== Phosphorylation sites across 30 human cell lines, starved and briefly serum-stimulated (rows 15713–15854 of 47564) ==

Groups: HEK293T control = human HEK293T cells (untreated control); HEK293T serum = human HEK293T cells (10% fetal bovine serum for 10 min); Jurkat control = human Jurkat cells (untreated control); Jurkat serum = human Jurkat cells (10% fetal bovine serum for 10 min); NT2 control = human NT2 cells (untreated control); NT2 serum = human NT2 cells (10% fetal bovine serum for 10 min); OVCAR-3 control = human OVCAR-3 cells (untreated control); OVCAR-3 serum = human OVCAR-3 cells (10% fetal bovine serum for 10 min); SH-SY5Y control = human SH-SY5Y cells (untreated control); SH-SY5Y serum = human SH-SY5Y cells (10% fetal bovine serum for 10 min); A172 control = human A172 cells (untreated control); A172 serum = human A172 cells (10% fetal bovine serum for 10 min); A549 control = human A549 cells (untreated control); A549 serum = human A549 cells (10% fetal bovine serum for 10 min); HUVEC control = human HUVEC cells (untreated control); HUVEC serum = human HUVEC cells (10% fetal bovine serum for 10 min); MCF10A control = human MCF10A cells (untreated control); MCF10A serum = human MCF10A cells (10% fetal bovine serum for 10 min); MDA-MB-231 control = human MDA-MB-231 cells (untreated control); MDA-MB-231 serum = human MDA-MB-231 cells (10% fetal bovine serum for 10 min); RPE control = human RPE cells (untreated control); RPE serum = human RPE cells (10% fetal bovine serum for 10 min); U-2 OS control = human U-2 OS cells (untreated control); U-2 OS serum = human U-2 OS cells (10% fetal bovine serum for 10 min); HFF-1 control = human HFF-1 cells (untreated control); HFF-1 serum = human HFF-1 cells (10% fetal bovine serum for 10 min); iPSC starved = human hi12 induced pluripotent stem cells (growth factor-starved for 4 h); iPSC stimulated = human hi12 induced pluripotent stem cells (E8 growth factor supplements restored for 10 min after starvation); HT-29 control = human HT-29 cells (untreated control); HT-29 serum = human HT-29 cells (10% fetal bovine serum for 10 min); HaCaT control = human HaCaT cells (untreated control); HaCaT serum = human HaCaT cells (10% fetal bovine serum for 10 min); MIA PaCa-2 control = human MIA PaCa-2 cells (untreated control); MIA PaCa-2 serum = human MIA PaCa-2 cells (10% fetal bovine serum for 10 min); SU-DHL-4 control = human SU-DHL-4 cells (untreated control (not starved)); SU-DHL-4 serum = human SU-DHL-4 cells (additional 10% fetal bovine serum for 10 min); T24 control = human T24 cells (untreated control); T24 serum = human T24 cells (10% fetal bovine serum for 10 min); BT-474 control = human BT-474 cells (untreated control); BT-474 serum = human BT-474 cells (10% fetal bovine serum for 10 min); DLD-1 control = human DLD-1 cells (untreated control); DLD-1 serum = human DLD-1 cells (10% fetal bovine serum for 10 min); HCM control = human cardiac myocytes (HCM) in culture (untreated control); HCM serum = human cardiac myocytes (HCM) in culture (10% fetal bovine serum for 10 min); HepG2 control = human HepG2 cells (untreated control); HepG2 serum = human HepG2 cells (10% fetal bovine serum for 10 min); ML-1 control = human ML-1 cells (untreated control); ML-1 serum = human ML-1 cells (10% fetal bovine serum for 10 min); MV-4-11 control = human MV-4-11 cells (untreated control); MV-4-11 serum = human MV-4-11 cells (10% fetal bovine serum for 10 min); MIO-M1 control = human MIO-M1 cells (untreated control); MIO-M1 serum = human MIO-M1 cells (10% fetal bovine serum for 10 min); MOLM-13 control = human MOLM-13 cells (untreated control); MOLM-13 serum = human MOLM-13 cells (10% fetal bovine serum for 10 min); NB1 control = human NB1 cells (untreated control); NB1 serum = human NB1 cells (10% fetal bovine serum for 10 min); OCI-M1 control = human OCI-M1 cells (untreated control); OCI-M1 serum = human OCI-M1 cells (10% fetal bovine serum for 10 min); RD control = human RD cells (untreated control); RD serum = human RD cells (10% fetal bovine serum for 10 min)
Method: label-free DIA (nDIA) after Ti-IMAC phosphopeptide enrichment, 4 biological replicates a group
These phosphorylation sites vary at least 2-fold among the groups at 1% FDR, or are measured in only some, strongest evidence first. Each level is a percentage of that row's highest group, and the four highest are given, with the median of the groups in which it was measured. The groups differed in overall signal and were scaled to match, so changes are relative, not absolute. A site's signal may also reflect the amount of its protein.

RC3H2 S1119 (Roquin-2) [Q9HBD1]: MCF10A serum (100), MDA-MB-231 serum (99), MCF10A control (99), ML-1 serum (80), median of 60 (13); SH3GL1 S288 (Endophilin-A2) [Q99961]: HFF-1 control (100), HFF-1 serum (99), HUVEC serum (94), A172 serum (79), median of 54 (26); SON T2163 (Protein SON) [P18583]: OCI-M1 control (100), OCI-M1 serum (94), DLD-1 control (67), DLD-1 serum (63), median of 60 (33); MFF S74 (Mitochondrial fission factor) [Q9GZY8]: NB1 control (100), NB1 serum (92), MDA-MB-231 serum (82), MDA-MB-231 control (65), median of 52 (12); C1orf216 S126 (UPF0500 protein C1orf216) [Q8TAB5]: HT-29 serum (100), HT-29 control (96), OVCAR-3 control (53), NT2 control (34), median of 16 (7); PKD2 S125 (Polycystin-2) [Q13563]: MIO-M1 serum (100), HFF-1 serum (58), HFF-1 control (55), RPE serum (49), median of 32 (8); TNRC6C S1243 (Trinucleotide repeat-containing gene 6C protein) [Q9HCJ0]: NB1 control (100), BT-474 serum (49), DLD-1 serum (44), NB1 serum (35), median of 34 (7); SPATS2 S219 (Spermatogenesis-associated serine-rich protein 2) [Q86XZ4]: HUVEC serum (100), ML-1 serum (93), HCM serum (91), U-2 OS serum (30), median of 26 (8); UBA1 S810 (Ubiquitin-like modifier-activating enzyme 1) [P22314]: MIA PaCa-2 serum (100), MCF10A serum (93), MIA PaCa-2 control (92), MCF10A control (82), median of 60 (33); PRRC2A S2113 (Protein PRRC2A) [P48634]: iPSC starved (100), iPSC stimulated (92), HEK293T control (83), SH-SY5Y control (78), median of 60 (30).
PPP4R2 S282 (Serine/threonine-protein phosphatase 4 regulatory subunit 2) [Q9NY27]: SU-DHL-4 serum (100), SU-DHL-4 control (95), Jurkat serum (80), Jurkat control (77), median of 28 (26); CENPO S35 (Centromere protein O) [Q9BU64]: U-2 OS serum (100), MDA-MB-231 serum (93), MIO-M1 serum (66), MOLM-13 serum (65), median of 60 (28); MLLT6 S258 (Protein AF-17) [P55198]: BT-474 control (100), HT-29 control (96), BT-474 serum (96), HT-29 serum (94), median of 56 (11); MAP1A S2019 (Microtubule-associated protein 1A) [P78559]: HFF-1 control (100), MIO-M1 control (42), HFF-1 serum (25), A172 control (18), median of 24 (4); PRKD3 S41 (Serine/threonine-protein kinase D3) [O94806]: SU-DHL-4 control (100), SU-DHL-4 serum (92), SH-SY5Y control (59), HEK293T control (49), median of 60 (14); FAM117B S136 (Protein FAM117B) [Q6P1L5]: MIA PaCa-2 serum (100), Jurkat control (76), MIA PaCa-2 control (76), iPSC starved (69), median of 60 (20); TP53BP1 T855 (TP53-binding protein 1) [Q12888]: MIO-M1 serum (100), MIO-M1 control (63), ML-1 serum (59), ML-1 control (55), median of 54 (13); SLC9A1 S693 (Sodium/hydrogen exchanger 1) [P19634]: HaCaT control (100), HaCaT serum (91), HFF-1 control (73), MCF10A control (66), median of 60 (16); RAB5A S123 (Ras-related protein Rab-5A) [P20339]: NB1 control (100), NB1 serum (95), MCF10A control (89), HUVEC serum (84), median of 52 (24); PLXDC2 S506 (Plexin domain-containing protein 2) [Q6UX71]: MCF10A control (100), MCF10A serum (79), HaCaT serum (65), MIO-M1 serum (51), median of 32 (12).
PPP1R13L T341 (RelA-associated inhibitor) [Q8WUF5]: MCF10A serum (100), MCF10A control (93), T24 control (61), HUVEC serum (57), median of 48 (20); RFC2 S30 (Replication factor C subunit 2) [P35250]: MOLM-13 serum (100), MOLM-13 control (71), SU-DHL-4 control (61), OCI-M1 control (59), median of 36 (11); ARHGAP24 S625 (Rho GTPase-activating protein 24) [Q8N264]: HUVEC serum (100), HCM serum (87), OVCAR-3 serum (41), HUVEC control (40), median of 20 (11); ANAPC2 S218 (Anaphase-promoting complex subunit 2) [Q9UJX6]: OCI-M1 control (100), DLD-1 control (87), OCI-M1 serum (74), Jurkat control (53), median of 50 (25); C6orf132 T68 (Uncharacterized protein C6orf132) [Q5T0Z8]: MCF10A serum (100), HaCaT serum (90), MCF10A control (81), HaCaT control (49), median of 24 (15); TLE3 T328 (Transducin-like enhancer protein 3) [Q04726]: BT-474 serum (100), BT-474 control (98), ML-1 control (65), ML-1 serum (58), median of 58 (19); SPOP S6 (Speckle-type POZ protein) [O43791]: HepG2 control (100), MOLM-13 control (100), HepG2 serum (100), OCI-M1 serum (85), median of 58 (23); MAP4K5 S335 (Mitogen-activated protein kinase kinase kinase kinase 5) [Q9Y4K4]: RPE control (100), RPE serum (86), ML-1 serum (85), HFF-1 serum (82), median of 58 (22); SIPA1L2 S1081 (Signal-induced proliferation-associated 1-like protein 2) [Q9P2F8]: OVCAR-3 control (100), ML-1 control (59), ML-1 serum (40), OVCAR-3 serum (38), median of 22 (17); EIF5B S767 (Eukaryotic translation initiation factor 5B) [O60841]: Jurkat control (100), Jurkat serum (88), MIA PaCa-2 control (70), HaCaT serum (58), median of 44 (22).
RPLP1 S83 (Large ribosomal subunit protein P1) [P05386]: MIO-M1 control (100), HCM control (90), ML-1 control (82), MIO-M1 serum (75), median of 32 (37); SCRIB S703 (Protein scribble homolog) [Q14160]: HCM serum (100), HCM control (68), MOLM-13 serum (50), MOLM-13 control (44), median of 38 (12); FZD6 S526 (Frizzled-6) [O60353]: ML-1 control (100), ML-1 serum (35), MDA-MB-231 control (10), MDA-MB-231 serum (4), median of 24 (2); HOXD9 S146 (Homeobox protein Hox-D9) [P28356]: T24 control (100), SH-SY5Y control (80), SH-SY5Y serum (68), T24 serum (53), median of 14 (7); RFC3 S12 (Replication factor C subunit 3) [P40938]: SU-DHL-4 serum (100), SU-DHL-4 control (88), HepG2 serum (60), HepG2 control (55), median of 52 (21); PIK3C2A S259 (Phosphatidylinositol 4-phosphate 3-kinase C2 domain-containing subunit alpha) [O00443]: HCM serum (100), HUVEC serum (63), HCM control (53), HUVEC control (52), median of 60 (21); ATAD5 S306 (ATPase family AAA domain-containing protein 5) [Q96QE3]: A549 control (100), A549 serum (91), iPSC stimulated (87), HEK293T serum (86), median of 58 (43); CWC25 S337 (Pre-mRNA-splicing factor CWC25 homolog) [Q9NXE8]: Jurkat control (100), Jurkat serum (78), BT-474 serum (57), SU-DHL-4 serum (42), median of 30 (10); DOT1L S902 (Histone-lysine N-methyltransferase, H3 lysine-79 specific) [Q8TEK3]: NB1 control (100), MOLM-13 control (91), HepG2 control (91), BT-474 control (87), median of 54 (34); ANKS6 S734 (Ankyrin repeat and SAM domain-containing protein 6) [Q68DC2]: NT2 control (100), MIO-M1 serum (85), A549 control (84), A549 serum (84), median of 56 (25).
WAC Y95 (WW domain-containing adapter protein with coiled-coil) [Q9BTA9]: ML-1 serum (100), HaCaT control (94), HFF-1 control (92), SH-SY5Y control (91), median of 58 (39); UBE3C S672 (Ubiquitin-protein ligase E3C) [Q15386]: NB1 serum (100), NB1 control (100), MIA PaCa-2 serum (68), MIA PaCa-2 control (55), median of 42 (15); PTPN3 S372 (Tyrosine-protein phosphatase non-receptor type 3) [P26045]: HaCaT serum (100), MCF10A serum (23), MCF10A control (17), A549 control (13), median of 28 (2); KIAA0586 S406 (Protein TALPID3) [Q9BVV6]: MV-4-11 serum (100), RD control (73), MOLM-13 control (69), MV-4-11 control (61), median of 28 (19); ANKRD34A S431 (Ankyrin repeat domain-containing protein 34A) [Q69YU3]: NB1 serum (100), NB1 control (94), HFF-1 serum (36), A172 serum (18), median of 16 (2); RAPGEF2 S912 (Rap guanine nucleotide exchange factor 2) [Q9Y4G8]: HUVEC control (100), HUVEC serum (86), HCM control (30), RPE control (22), median of 32 (6); IQCJ-SCHIP1 S193 (IQCJ-SCHIP1 readthrough transcript protein) [B3KU38]: HUVEC control (100), HUVEC serum (64), MIO-M1 control (40), RPE control (37), median of 36 (12); ANKRD27 S962 (Ankyrin repeat domain-containing protein 27) [Q96NW4]: MIA PaCa-2 serum (100), OCI-M1 control (75), MIA PaCa-2 control (68), OCI-M1 serum (65), median of 60 (21); ARHGAP21 S377 (Rho GTPase-activating protein 21) [Q5T5U3]: HFF-1 serum (100), HFF-1 control (85), HCM serum (83), MDA-MB-231 serum (73), median of 28 (24); TRAK1 T781 (Trafficking kinesin-binding protein 1) [Q9UPV9]: HUVEC control (100), NB1 control (72), NB1 serum (37), MDA-MB-231 control (37), median of 30 (17).
PRICKLE2 S596 (Prickle-like protein 2) [Q7Z3G6]: MIO-M1 control (100), HCM control (85), A172 control (81), HFF-1 control (81), median of 32 (19); ANK3 S913 (Ankyrin-3) [Q12955]: HCM control (100), HCM serum (98), HEK293T control (40), MCF10A serum (37), median of 26 (12); FAM171A1 S525 (Protein FAM171A1) [Q5VUB5]: RPE control (100), HUVEC serum (99), HUVEC control (94), HepG2 serum (93), median of 46 (46); PRKD1 S235 (Serine/threonine-protein kinase D1) [Q15139]: HFF-1 control (100), MIO-M1 control (92), A172 control (86), RD control (80), median of 34 (26); PROSER3 S463 (Proline and serine-rich protein 3) [Q2NL68]: U-2 OS serum (100), MV-4-11 serum (80), A549 serum (74), RPE serum (73), median of 48 (23); TACC1 S10 (Transforming acidic coiled-coil-containing protein 1) [O75410]: OCI-M1 serum (100), OCI-M1 control (88), Jurkat serum (84), Jurkat control (83), median of 38 (23); ITSN1 S970 (Intersectin-1) [Q15811]: ML-1 control (100), ML-1 serum (80), NT2 serum (54), OVCAR-3 control (49), median of 10 (42); SH3RF1 S125 (E3 ubiquitin-protein ligase SH3RF1) [Q7Z6J0]: OVCAR-3 control (100), OVCAR-3 serum (84), HUVEC control (53), HUVEC serum (46), median of 30 (9); ZBTB4 T795 (Zinc finger and BTB domain-containing protein 4) [Q9P1Z0]: HFF-1 control (100), HFF-1 serum (70), RPE control (63), HCM control (54), median of 44 (14); SETD1B S398 (Histone-lysine N-methyltransferase SETD1B) [Q9UPS6]: SH-SY5Y control (100), BT-474 control (95), SU-DHL-4 control (89), HFF-1 control (89), median of 54 (37).
RASAL2 S35 (Ras GTPase-activating protein nGAP) [Q9UJF2]: NB1 control (100), NB1 serum (87), iPSC stimulated (72), iPSC starved (72), median of 42 (30); CELF1 S179 (CUGBP Elav-like family member 1) [Q92879]: SU-DHL-4 control (100), SU-DHL-4 serum (86), Jurkat serum (62), HepG2 serum (60), median of 54 (17); CBR3 S56 (Carbonyl reductase [NADPH] 3) [O75828]: MOLM-13 control (100), MOLM-13 serum (98), OCI-M1 control (89), OCI-M1 serum (79), median of 28 (21); MGA S772 (MAX gene-associated protein) [Q8IWI9]: MV-4-11 serum (100), iPSC stimulated (94), HepG2 serum (86), HepG2 control (82), median of 42 (39); PKN2 S29 (Serine/threonine-protein kinase N2) [Q16513]: ML-1 serum (100), RPE serum (48), SH-SY5Y serum (41), HFF-1 serum (34), median of 34 (12); LMF2 S670 (Lipase maturation factor 2) [Q9BU23]: T24 control (100), T24 serum (67), MIO-M1 control (28), HEK293T control (27), median of 26 (8); ZHX2 T37 (Zinc fingers and homeoboxes protein 2) [Q9Y6X8]: SU-DHL-4 control (100), SU-DHL-4 serum (84), BT-474 serum (83), HFF-1 serum (68), median of 58 (20); TMEM184A S336 (Transmembrane protein 184A) [Q6ZMB5]: HT-29 control (100), HT-29 serum (99), BT-474 control (36), ML-1 control (28), median of 18 (8); MPP3 S307 (MAGUK p55 subfamily member 3) [Q13368]: NB1 control (100), NB1 serum (93), SH-SY5Y control (58), SH-SY5Y serum (41), median of 16 (3); TMF1 S77 (TATA element modulatory factor) [P82094]: A172 serum (100), HFF-1 serum (88), MIO-M1 serum (80), OVCAR-3 serum (62), median of 60 (21).
ENSA S67 (Alpha-endosulfine) [O43768]: MIA PaCa-2 control (100), MIA PaCa-2 serum (76), A172 control (72), U-2 OS control (68), median of 60 (15); CLASP1 T1095 (CLIP-associating protein 1) [Q7Z460]: A172 control (100), A172 serum (96), HUVEC serum (72), RD serum (72), median of 26 (22); RBM45 S46 (RNA-binding protein 45) [Q8IUH3]: HepG2 serum (100), OCI-M1 control (79), HepG2 control (78), DLD-1 control (75), median of 24 (22); STOX1 S864 (Storkhead-box protein 1) [Q6ZVD7]: HepG2 control (100), HepG2 serum (91), HaCaT serum (50), BT-474 control (47), median of 28 (14); SIK2 S534 (Serine/threonine-protein kinase SIK2) [Q9H0K1]: HFF-1 control (100), RPE control (64), MIO-M1 control (54), A172 control (48), median of 58 (20); KIAA1671 S1744 (Uncharacterized protein KIAA1671) [Q9BY89]: U-2 OS control (100), U-2 OS serum (98), MCF10A serum (37), BT-474 serum (32), median of 34 (13); PLEKHG3 S1169 (Pleckstrin homology domain-containing family G member 3) [A1L390]: MCF10A serum (100), A549 control (44), A549 serum (41), HT-29 control (37), median of 24 (16); ZNF407 S1262 (Zinc finger protein 407) [Q9C0G0]: SU-DHL-4 control (100), SU-DHL-4 serum (79), BT-474 control (68), MV-4-11 control (65), median of 58 (24); POM121 S179 (Nuclear envelope pore membrane protein POM 121) [Q96HA1]: SH-SY5Y serum (100), MIO-M1 serum (79), T24 serum (66), HT-29 serum (64), median of 52 (20); DIDO1 S1522 (Death-inducer obliterator 1) [Q9BTC0]: MV-4-11 serum (100), RPE serum (81), MV-4-11 control (77), iPSC stimulated (74), median of 60 (15).
SPRTN S268 (DNA-dependent metalloprotease SPRTN) [Q9H040]: HEK293T control (100), HEK293T serum (95), NB1 control (40), NT2 control (40), median of 56 (16); RAVER1 S524 (Ribonucleoprotein PTB-binding 1) [Q8IY67]: OCI-M1 serum (100), OCI-M1 control (73), HEK293T control (49), HEK293T serum (47), median of 60 (12); TFG S197 (Protein TFG) [Q92734]: NB1 serum (100), HFF-1 serum (95), SH-SY5Y serum (93), NB1 control (92), median of 60 (33); RBM15B S552 (Putative RNA-binding protein 15B) [Q8NDT2]: iPSC stimulated (100), iPSC starved (92), NT2 serum (88), Jurkat serum (84), median of 56 (49); SMARCAL1 S198 (SWI/SNF-related matrix-associated actin-dependent regulator of chromatin subfamily A-like protein 1) [Q9NZC9]: SU-DHL-4 control (100), Jurkat control (95), Jurkat serum (92), SU-DHL-4 serum (91), median of 60 (43); TIAM2 S1057 (Rho guanine nucleotide exchange factor TIAM2) [Q8IVF5]: iPSC starved (100), SH-SY5Y control (58), iPSC stimulated (58), SH-SY5Y serum (48), median of 26 (16); ERBIN S1060 (Erbin) [Q96RT1]: T24 serum (100), DLD-1 serum (78), A172 control (71), DLD-1 control (68), median of 38 (14); TMEM154 S115 (Transmembrane protein 154) [Q6P9G4]: A172 control (100), MCF10A control (89), A172 serum (88), MCF10A serum (67), median of 32 (25); NES S459 (Nestin) [P48681]: iPSC stimulated (100), A172 serum (72), U-2 OS serum (72), RD serum (66), median of 26 (10); CCM2 S280 (Cerebral cavernous malformations 2 protein) [Q9BSQ5]: U-2 OS serum (100), U-2 OS control (70), MOLM-13 control (64), MOLM-13 serum (57), median of 30 (18).
CCDC86 S66 (Coiled-coil domain-containing protein 86) [Q9H6F5]: Jurkat serum (100), Jurkat control (89), NT2 control (71), HEK293T control (59), median of 58 (17); APLF T158 (Aprataxin and PNK-like factor) [Q8IW19]: HCM serum (100), HFF-1 serum (88), MDA-MB-231 serum (84), MDA-MB-231 control (76), median of 46 (17); NUSAP1 S240 (Nucleolar and spindle-associated protein 1) [Q9BXS6]: OVCAR-3 control (100), OVCAR-3 serum (85), NB1 control (70), SH-SY5Y control (68), median of 42 (23); FRS2 S365 (Fibroblast growth factor receptor substrate 2) [Q8WU20]: MCF10A control (100), HT-29 control (70), RD control (70), HT-29 serum (69), median of 40 (26); SART1 S448 (U4/U6.U5 tri-snRNP-associated protein 1) [O43290]: MIA PaCa-2 serum (100), U-2 OS serum (87), A172 serum (87), MCF10A serum (76), median of 60 (35); KIF7 S895 (Kinesin-like protein KIF7) [Q2M1P5]: HFF-1 control (100), HFF-1 serum (87), T24 serum (59), T24 control (56), median of 32 (26); FLAD1 S563 (FAD synthase) [Q8NFF5]: NB1 control (100), NB1 serum (75), OCI-M1 control (71), OCI-M1 serum (60), median of 48 (9); SRRM2 S1729 (Serine/arginine repetitive matrix protein 2) [Q9UQ35]: SU-DHL-4 serum (100), SU-DHL-4 control (96), MOLM-13 control (5), NT2 control (4), median of 12 (3); NEIL2 S68 (Endonuclease 8-like 2) [Q969S2]: A549 control (100), A172 serum (82), U-2 OS serum (68), A172 control (65), median of 26 (35); ANXA2 Y238 (Annexin A2) [P07355]: MCF10A serum (100), MCF10A control (98), A549 control (78), A172 serum (66), median of 44 (33).
SMG6 T479 (Telomerase-binding protein EST1A) [Q86US8]: iPSC stimulated (100), A172 serum (73), U-2 OS serum (73), U-2 OS control (57), median of 50 (9); CENPC S189 (Centromere protein C) [Q03188]: BT-474 control (100), iPSC stimulated (83), BT-474 serum (76), NT2 serum (73), median of 48 (17); WNK1 S1261 (Serine/threonine-protein kinase WNK1) [Q9H4A3]: MIO-M1 control (100), MIA PaCa-2 serum (77), HFF-1 control (76), ML-1 control (73), median of 60 (24); NHSL3 S858 (NHS-like protein 3) [Q9P206]: OVCAR-3 control (100), OVCAR-3 serum (69), HaCaT control (34), HT-29 control (34), median of 50 (11); SCEL S312 (Sciellin) [O95171]: HaCaT control (100), OVCAR-3 control (69), HaCaT serum (60), OVCAR-3 serum (42), median of 14 (26); FLNA S2343 (Filamin-A) [P21333]: HFF-1 control (100), HFF-1 serum (93), MIO-M1 control (53), MIO-M1 serum (52), median of 34 (16); OFD1 S762 (Centriole and centriolar satellite protein OFD1) [O75665]: HaCaT control (100), ML-1 control (91), T24 control (86), SH-SY5Y serum (79), median of 58 (36); RAB11B S115 (Ras-related protein Rab-11B) [Q15907]: MCF10A serum (100), ML-1 serum (94), ML-1 control (89), HT-29 control (85), median of 50 (24); KDM4A S410 (Lysine-specific demethylase 4A) [O75164]: MV-4-11 control (100), OCI-M1 control (53), NT2 serum (50), RD serum (47), median of 32 (3); PHGDH S326 (D-3-phosphoglycerate dehydrogenase) [O43175]: OVCAR-3 serum (100), iPSC starved (94), iPSC stimulated (85), HepG2 control (84), median of 44 (32).
MYO1C S29 (Unconventional myosin-Ic) [O00159]: HUVEC serum (100), HUVEC control (72), T24 control (57), HT-29 control (57), median of 12 (43); TRIM3 S455 (Tripartite motif-containing protein 3) [O75382]: BT-474 serum (100), BT-474 control (96), HUVEC control (68), HUVEC serum (45), median of 30 (10); EIF3CL S866 (Eukaryotic translation initiation factor 3 subunit C-like protein) [B5ME19]: HCM serum (100), ML-1 control (56), HCM control (55), RD control (47), median of 30 (23); MARK3 T491 (MAP/microtubule affinity-regulating kinase 3) [P27448]: BT-474 serum (100), BT-474 control (92), HCM serum (61), ML-1 serum (35), median of 16 (24); IL1RAP S557 (Interleukin-1 receptor accessory protein) [Q9NPH3]: MV-4-11 serum (100), MV-4-11 control (87), HepG2 control (75), HepG2 serum (54), median of 54 (10); COBLL1 S256 (Cordon-bleu protein-like 1) [Q53SF7]: MCF10A serum (100), MCF10A control (71), HT-29 serum (51), HaCaT serum (48), median of 44 (18); MDC1 S995 (Mediator of DNA damage checkpoint protein 1) [Q14676]: HEK293T control (100), SH-SY5Y control (72), HEK293T serum (57), iPSC starved (52), median of 42 (22); MED14 S1119 (Mediator of RNA polymerase II transcription subunit 14) [O60244]: MOLM-13 control (100), MOLM-13 serum (98), MV-4-11 serum (63), SH-SY5Y control (55), median of 54 (7); ADGRL2 S1458 (Adhesion G protein-coupled receptor L2) [O95490]: SH-SY5Y control (100), SH-SY5Y serum (78), NT2 serum (57), NT2 control (54), median of 26 (17); CSNK2A2 S18 (Casein kinase II subunit alpha') [P19784]: RD control (100), RD serum (97), HFF-1 control (84), HCM control (73), median of 56 (16).
PGM2L1 S175 (Glucose 1,6-bisphosphate synthase) [Q6PCE3]: HUVEC control (100), HUVEC serum (99), A549 control (73), A549 serum (71), median of 60 (15); STEAP3 S20 (Metalloreductase STEAP3) [Q658P3]: A172 serum (100), A172 control (92), RPE control (38), MCF10A control (37), median of 42 (13); REST S766 (RE1-silencing transcription factor) [Q13127]: MOLM-13 serum (100), MOLM-13 control (89), BT-474 control (46), U-2 OS control (44), median of 56 (9); DLGAP5 S725 (Disks large-associated protein 5) [Q15398]: T24 control (100), MDA-MB-231 serum (100), OVCAR-3 control (91), iPSC stimulated (89), median of 58 (17); ATRX S2121 (Transcriptional regulator ATRX) [P46100]: T24 control (100), SH-SY5Y control (93), SH-SY5Y serum (79), HepG2 serum (58), median of 52 (18); RBM33 S1045 (RNA-binding protein 33) [Q96EV2]: SU-DHL-4 control (100), NB1 control (89), NB1 serum (78), SU-DHL-4 serum (71), median of 60 (18); CARD10 S551 (Caspase recruitment domain-containing protein 10) [Q9BWT7]: MCF10A control (100), MCF10A serum (75), HaCaT control (72), HaCaT serum (51), median of 38 (23); DOCK10 S877 (Dedicator of cytokinesis protein 10) [Q96BY6]: RD control (100), RD serum (99), HUVEC control (38), HCM control (37), median of 30 (14); DDHD1 S341 (Phospholipase DDHD1) [Q8NEL9]: RPE control (100), NT2 serum (96), NT2 control (91), A549 control (72), median of 34 (23); LSP1 S208 (Lymphocyte-specific protein 1) [P33241]: SU-DHL-4 serum (100), SU-DHL-4 control (92), MV-4-11 serum (11), MV-4-11 control (10), median of 6 (10).
LARP4 S583 (La-related protein 4) [Q71RC2]: A549 control (100), NT2 control (79), iPSC stimulated (77), iPSC starved (72), median of 60 (36); HSPH1 S554 (Heat shock protein 105 kDa) [Q92598]: MOLM-13 serum (100), SU-DHL-4 serum (95), MIA PaCa-2 serum (91), SU-DHL-4 control (78), median of 32 (37); TUBB4B S95 (Tubulin beta-4B chain) [P68371]: MOLM-13 control (100), SU-DHL-4 serum (69), MOLM-13 serum (63), SU-DHL-4 control (61), median of 60 (9); VPS37A S18 (Vacuolar protein sorting-associated protein 37A) [Q8NEZ2]: OVCAR-3 control (100), OVCAR-3 serum (97), HCM serum (48), BT-474 serum (44), median of 60 (20); CDKN2AIP S151 (CDKN2A-interacting protein) [Q9NXV6]: OVCAR-3 serum (100), MV-4-11 control (68), U-2 OS serum (64), T24 serum (45), median of 36 (10); IFT140 S360 (Intraflagellar transport protein 140 homolog) [Q96RY7]: OCI-M1 serum (100), OCI-M1 control (93), HT-29 serum (54), HT-29 control (49), median of 56 (10); FARP1 S12 (FERM, ARHGEF and pleckstrin domain-containing protein 1) [Q9Y4F1]: ML-1 serum (100), HFF-1 serum (89), ML-1 control (72), T24 serum (63), median of 28 (12); PRKD2 S710 (Serine/threonine-protein kinase D2) [Q9BZL6]: MV-4-11 serum (100), HFF-1 serum (83), MV-4-11 control (76), HUVEC serum (56), median of 60 (18); PTK2 Y861 (Focal adhesion kinase 1) [Q05397]: HT-29 control (100), HT-29 serum (88), RPE control (74), RPE serum (70), median of 50 (19); NACA S1995 (Nascent polypeptide-associated complex subunit alpha, muscle-specific form) [E9PAV3]: SU-DHL-4 control (100), SU-DHL-4 serum (85), MOLM-13 serum (44), HEK293T serum (43), median of 30 (12).
KANSL1 S971 (KAT8 regulatory NSL complex subunit 1) [Q7Z3B3]: Jurkat control (100), NT2 control (91), SH-SY5Y control (85), SH-SY5Y serum (84), median of 50 (36); MAP2K2 S306 (Dual specificity mitogen-activated protein kinase kinase 2) [P36507]: HFF-1 serum (100), MIA PaCa-2 serum (77), MV-4-11 serum (71), A172 serum (62), median of 60 (28).